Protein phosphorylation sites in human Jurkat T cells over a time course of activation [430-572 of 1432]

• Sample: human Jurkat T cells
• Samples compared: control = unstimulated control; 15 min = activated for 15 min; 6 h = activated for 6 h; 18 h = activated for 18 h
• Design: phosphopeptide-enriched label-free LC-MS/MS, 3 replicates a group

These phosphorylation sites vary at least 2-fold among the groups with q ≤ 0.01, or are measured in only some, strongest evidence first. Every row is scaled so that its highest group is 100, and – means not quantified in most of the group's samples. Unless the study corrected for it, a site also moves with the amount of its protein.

PDLIM2 S123 [Q96JY6]: control = 100, 15 min = 69, 6 h = 60, 18 h = 33; H1-5 S189 [P16401]: control = 32, 15 min = 33, 6 h = 100, 18 h = 54; ZC3H14 S390 [Q6PJT7]: control = 20, 15 min = 100, 6 h = –, 18 h = –; COPA S173 [P53621]: control = 37, 15 min = 38, 6 h = 89, 18 h = 100; GPATCH2 S284 [Q9NW75]: control = 100, 15 min = 58, 6 h = 27, 18 h = 100; HDGF S133 [P51858]: control = 100, 15 min = 93, 6 h = 30, 18 h = 84; ZRANB2 S120 [O95218]: control = 100, 15 min = 74, 6 h = 38, 18 h = 67; ELOA S267 [Q14241]: control = 100, 15 min = 37, 6 h = 24, 18 h = 37; TBC1D10B S707 [Q4KMP7]: control = 17, 15 min = 38, 6 h = 63, 18 h = 100; IRF2BP2 S240 [Q7Z5L9]: control = 21, 15 min = 100, 6 h = –, 18 h = 26; FOXO3 S7 and/or S12 [O43524]: control = 25, 15 min = –, 6 h = 100, 18 h = 53; ZNF280C S80 [Q8ND82]: control = 31, 15 min = 100, 6 h = 57, 18 h = 55; AAK1 S637 [Q2M2I8]: control = 100, 15 min = 64, 6 h = 34, 18 h = 55; H1-3 T18 [P16402]: control = 58, 15 min = 36, 6 h = 100, 18 h = 79; RPL14 S139 [P50914]: control = 44, 15 min = 31, 6 h = 100, 18 h = 46; PNPLA2 S404 [Q96AD5]: control = 40, 15 min = 27, 6 h = 100, 18 h = –; SAC3D1 S402 [A6NKF1]: control = 22, 15 min = 65, 6 h = 100, 18 h = 69; RCSD1 S267 [Q6JBY9]: control = 26, 15 min = 51, 6 h = 100, 18 h = 79; MED24 S862 [O75448]: control = 58, 15 min = 100, 6 h = 70, 18 h = 22.
SRRM2 T476 [Q9UQ35]: control = 100, 15 min = 48, 6 h = 40, 18 h = 26; HMGA1 T53 [P17096]: control = 52, 15 min = 39, 6 h = 100, 18 h = 53; GIMAP5 S17 [Q96F15]: control = 100, 15 min = 57, 6 h = 45, 18 h = 32; RP2 S28 [O75695]: control = 36, 15 min = 78, 6 h = 100, 18 h = 66; ACAP2 T579 [Q15057]: control = 100, 15 min = –, 6 h = –, 18 h = 22; C2orf49 S193 [Q9BVC5]: control = 39, 15 min = 97, 6 h = 100, 18 h = 57; P0C880 S14 (Putative uncharacterized protein FLJ40606): control = 77, 15 min = 36, 6 h = 39, 18 h = 100; MED12 S698 [Q93074]: control = 100, 15 min = 82, 6 h = 21, 18 h = 88; TRIP12 S1036 [Q14669]: control = –, 15 min = 29, 6 h = 100, 18 h = 34; ZNF638 S552 [Q14966]: control = 61, 15 min = 42, 6 h = 100, 18 h = 24; SCML2 S511 [Q9UQR0]: control = 25, 15 min = 62, 6 h = 100, 18 h = 53; SCAF4 S154 [O95104]: control = –, 15 min = 23, 6 h = 46, 18 h = 100; COPB2 S859 [P35606]: control = 69, 15 min = 66, 6 h = 38, 18 h = 100; RB1 T373 [P06400]: control = 79, 15 min = 74, 6 h = 34, 18 h = 100; RBM34 S14 [P42696]: control = 31, 15 min = 75, 6 h = 100, 18 h = 49; NASP S726 [P49321]: control = 96, 15 min = 97, 6 h = 34, 18 h = 100; UBXN7 S280 [O94888]: control = 70, 15 min = 100, 6 h = 35, 18 h = 40; GIGYF2 S30 [Q6Y7W6]: control = 34, 15 min = 100, 6 h = 96, 18 h = 59; MYC S296 [P01106]: control = –, 15 min = 100, 6 h = 46, 18 h = 22.
COIL S271 [P38432]: control = 35, 15 min = 45, 6 h = 60, 18 h = 100; PLCG1 S1233 [P19174]: control = 100, 15 min = 79, 6 h = 57, 18 h = 33; SRRM2 S1935 [Q9UQ35]: control = 49, 15 min = 94, 6 h = 34, 18 h = 100; LSM12 T75 [Q3MHD2]: control = 86, 15 min = 65, 6 h = 37, 18 h = 100; DDX3X S90 [O00571]: control = 35, 15 min = 65, 6 h = 100, 18 h = 48; NOL8 T888 and/or S890 [Q76FK4]: control = 40, 15 min = 96, 6 h = 56, 18 h = 100; MYC S308 [P01106]: control = –, 15 min = 100, 6 h = 46, 18 h = 22; TOP2B S1466 [Q02880]: control = 100, 15 min = 83, 6 h = 33, 18 h = 62; LEMD2 S499 [Q8NC56]: control = 34, 15 min = 56, 6 h = 34, 18 h = 100; NUP93 S767 [Q8N1F7]: control = 26, 15 min = –, 6 h = 100, 18 h = 40; AFTPH S518 [Q6ULP2]: control = 22, 15 min = 20, 6 h = 100, 18 h = 29; CPSF7 S427 [Q8N684]: control = 100, 15 min = 60, 6 h = 94, 18 h = 28; EPB41 S151 and/or S152 [P11171]: control = 25, 15 min = 60, 6 h = 100, 18 h = 30; RPL21 S104 [P46778]: control = 67, 15 min = 35, 6 h = 100, 18 h = 51; RANGAP1 S24 [P46060]: control = 100, 15 min = 57, 6 h = 65, 18 h = 28; ABCC1 S919 [P33527]: control = 100, 15 min = –, 6 h = –, 18 h = 24; EPS15L1 S229 [Q9UBC2]: control = 62, 15 min = 81, 6 h = 32, 18 h = 100; HMGN4 S80 [O00479]: control = –, 15 min = 18, 6 h = 100, 18 h = 40; YTHDF2 S5 [Q9Y5A9]: control = 100, 15 min = 76, 6 h = 44, 18 h = 34.
FMNL1 S184 [O95466]: control = 100, 15 min = 42, 6 h = 26, 18 h = 69; CD5 S439 [P06127]: control = 28, 15 min = 80, 6 h = –, 18 h = 100; SEC22B S168 [O75396]: control = 100, 15 min = 72, 6 h = 36, 18 h = 37; NFATC1 S269 [O95644]: control = –, 15 min = 21, 6 h = –, 18 h = 100; SRRM1 S426 [Q8IYB3]: control = 34, 15 min = 36, 6 h = 100, 18 h = 28; KHDC4 S571 and/or S572 [Q7Z7F0]: control = –, 15 min = –, 6 h = 100, 18 h = 22; ZC3HC1 S335 [Q86WB0]: control = 33, 15 min = 53, 6 h = 100, 18 h = 59; WAC S511 [Q9BTA9]: control = 33, 15 min = 42, 6 h = 100, 18 h = 37; RIOK2 S350 [Q9BVS4]: control = 100, 15 min = 77, 6 h = 30, 18 h = 38; ZC3HAV1 S378 [Q7Z2W4]: control = 37, 15 min = 42, 6 h = 48, 18 h = 100; UTP14A S437 [Q9BVJ6]: control = 29, 15 min = 100, 6 h = 41, 18 h = –; MAP1A S2019 [P78559]: control = 35, 15 min = 81, 6 h = 100, 18 h = –; JADE1 S89 [Q6IE81]: control = 32, 15 min = 46, 6 h = 79, 18 h = 100; HNRNPU S59 [Q00839]: control = –, 15 min = 29, 6 h = 100, 18 h = 50; KLC1 S521 [Q07866]: control = 100, 15 min = 61, 6 h = 39, 18 h = 37; TBC1D5 T552 [Q92609]: control = –, 15 min = –, 6 h = 100, 18 h = 23; RNPS1 S137 [Q15287]: control = 33, 15 min = 28, 6 h = 100, 18 h = 19; TTF1 S487 [Q15361]: control = 34, 15 min = 61, 6 h = 54, 18 h = 100; ATP2B4 Y563 [P23634]: control = 26, 15 min = 23, 6 h = 21, 18 h = 100.
DTL S557 [Q9NZJ0]: control = 51, 15 min = 100, 6 h = 42, 18 h = 35; CARMIL2 S1268 [Q6F5E8]: control = 100, 15 min = 57, 6 h = 32, 18 h = 73; JUNB T255 and/or S259 [P17275]: control = –, 15 min = –, 6 h = 100, 18 h = 26; NUMA1 S271 [Q14980]: control = 25, 15 min = 78, 6 h = 100, 18 h = 59; ABI1 S222 [Q8IZP0]: control = 28, 15 min = 100, 6 h = 33, 18 h = 56; STX10 S134 [O60499]: control = 85, 15 min = 100, 6 h = 62, 18 h = 34; SRSF5 S253 [Q13243]: control = 100, 15 min = 61, 6 h = 18, 18 h = –; NFX1 S150 [Q12986]: control = 100, 15 min = 83, 6 h = 32, 18 h = 67; MCM6 S13 [Q14566]: control = 32, 15 min = 71, 6 h = 84, 18 h = 100; EIF4B S409 [P23588]: control = 48, 15 min = 44, 6 h = 100, 18 h = 38; SON S2011 [P18583]: control = 37, 15 min = 68, 6 h = 100, 18 h = 50; BCL11B S789 [Q9C0K0]: control = 50, 15 min = 64, 6 h = 100, 18 h = 30; ARFIP1 S39 [P53367]: control = 100, 15 min = 82, 6 h = 34, 18 h = 67; SRRM2 S1179 [Q9UQ35]: control = 37, 15 min = 90, 6 h = 97, 18 h = 100; KLC2 S610 [Q9H0B6]: control = 27, 15 min = –, 6 h = 48, 18 h = 100; RFC1 S190 [P35251]: control = 31, 15 min = 53, 6 h = 100, 18 h = 59; ITK S565 [Q08881]: control = 37, 15 min = 37, 6 h = 61, 18 h = 100; THAP4 T154 [Q8WY91]: control = 100, 15 min = 32, 6 h = 34, 18 h = 33; EPB41 S92 [P11171]: control = 100, 15 min = 61, 6 h = 25, 18 h = 27.
NFIL3 S301 [Q16649]: control = 36, 15 min = 64, 6 h = 100, 18 h = 100; SPECC1L S384 [Q69YQ0]: control = 28, 15 min = 47, 6 h = 95, 18 h = 100; YBX1 S165 [P67809]: control = 100, 15 min = 70, 6 h = 24, 18 h = 51; SART1 S474 and/or S486 [O43290]: control = 20, 15 min = 100, 6 h = –, 18 h = –; SON S2013 [P18583]: control = 37, 15 min = 68, 6 h = 100, 18 h = 51; NIBAN2 S696 [Q96TA1]: control = 32, 15 min = 80, 6 h = 100, 18 h = 72; HDGF S132 [P51858]: control = 98, 15 min = 100, 6 h = 31, 18 h = 80; HUWE1 S3662 [Q7Z6Z7]: control = –, 15 min = 33, 6 h = 100, 18 h = 82; FYB1 S235 [O15117]: control = 95, 15 min = 100, 6 h = 30, 18 h = 28; RBM12B S839 [Q8IXT5]: control = 36, 15 min = 48, 6 h = 100, 18 h = 42; DYNC1LI1 T513 [Q9Y6G9]: control = 21, 15 min = 30, 6 h = 98, 18 h = 100; KHDRBS1 S20 [Q07666]: control = –, 15 min = 100, 6 h = 46, 18 h = 31; DIAPH1 S22 [O60610]: control = 100, 15 min = 30, 6 h = 94, 18 h = –; LSM14A S178 [Q8ND56]: control = 93, 15 min = 100, 6 h = 74, 18 h = 27; R3HDM1 S381 [Q15032]: control = 68, 15 min = 100, 6 h = 45, 18 h = 39; MATR3 S164 [P43243]: control = 36, 15 min = 36, 6 h = 100, 18 h = 30; KIF18B S662 [Q86Y91]: control = 25, 15 min = 83, 6 h = 97, 18 h = 100; TLE3 S245 [Q04726]: control = 66, 15 min = 66, 6 h = 100, 18 h = 38; SF3B2 S307 [Q13435]: control = 29, 15 min = 52, 6 h = 100, 18 h = 39.
MACROH2A1 T129 [O75367]: control = 44, 15 min = 40, 6 h = 53, 18 h = 100; VGLL4 S103 [Q14135]: control = 53, 15 min = 28, 6 h = 61, 18 h = 100; SRRM2 S484 [Q9UQ35]: control = 37, 15 min = 38, 6 h = 100, 18 h = 28; ARHGAP35 S589 [Q9NRY4]: control = –, 15 min = 100, 6 h = 43, 18 h = 36; PHKB S27 [Q93100]: control = 53, 15 min = 62, 6 h = 32, 18 h = 100; ETV3 S139 [P41162]: control = 28, 15 min = 49, 6 h = 33, 18 h = 100; STAU1 S278 [O95793]: control = 32, 15 min = 35, 6 h = 96, 18 h = 100; UTP3 S365 [Q9NQZ2]: control = 30, 15 min = 41, 6 h = 100, 18 h = 36; STMN1 S16 [P16949]: control = 40, 15 min = 100, 6 h = 75, 18 h = 63; BCL2L12 S29 [Q9HB09]: control = 33, 15 min = 51, 6 h = 100, 18 h = 67; SART3 S10 [Q15020]: control = 55, 15 min = 58, 6 h = 100, 18 h = 25; DNM1L S529 [O00429]: control = 100, 15 min = 93, 6 h = 66, 18 h = 31; FYN S21 [P06241]: control = 30, 15 min = 50, 6 h = 100, 18 h = 77; ACIN1 S898 [Q9UKV3]: control = 100, 15 min = 72, 6 h = 32, 18 h = 75; NOP58 S502 [Q9Y2X3]: control = 81, 15 min = 100, 6 h = 36, 18 h = 80; SKA3 S110 [Q8IX90]: control = 19, 15 min = 21, 6 h = 100, 18 h = 61; PVRIG S207 [Q6DKI7]: control = 30, 15 min = 26, 6 h = 100, 18 h = 28; IKZF2 S433 [Q9UKS7]: control = 24, 15 min = 80, 6 h = 73, 18 h = 100; HSPH1 S809 [Q92598]: control = 44, 15 min = 35, 6 h = 100, 18 h = 49.
RPS3 T221 [P23396]: control = 41, 15 min = 40, 6 h = 48, 18 h = 100; MAP7D1 S113 [Q3KQU3]: control = 28, 15 min = 35, 6 h = 80, 18 h = 100; ZYX S267 [Q15942]: control = 33, 15 min = 33, 6 h = 58, 18 h = 100; ARHGAP4 S906 [P98171]: control = 39, 15 min = 36, 6 h = 100, 18 h = 55; PLCG1 S1263 [P19174]: control = 100, 15 min = 75, 6 h = 35, 18 h = 55; YTHDF2 S2 [Q9Y5A9]: control = 100, 15 min = 92, 6 h = 75, 18 h = 38; TGIF2 S2 and/or S4 [Q9GZN2]: control = 34, 15 min = 39, 6 h = 100, 18 h = 32; MAP1A S1172 [P78559]: control = 34, 15 min = 85, 6 h = 100, 18 h = 57; FAM91A1 S671 [Q658Y4]: control = –, 15 min = 72, 6 h = 21, 18 h = 100; DENND1C S464 [Q8IV53]: control = 46, 15 min = 49, 6 h = 100, 18 h = 24.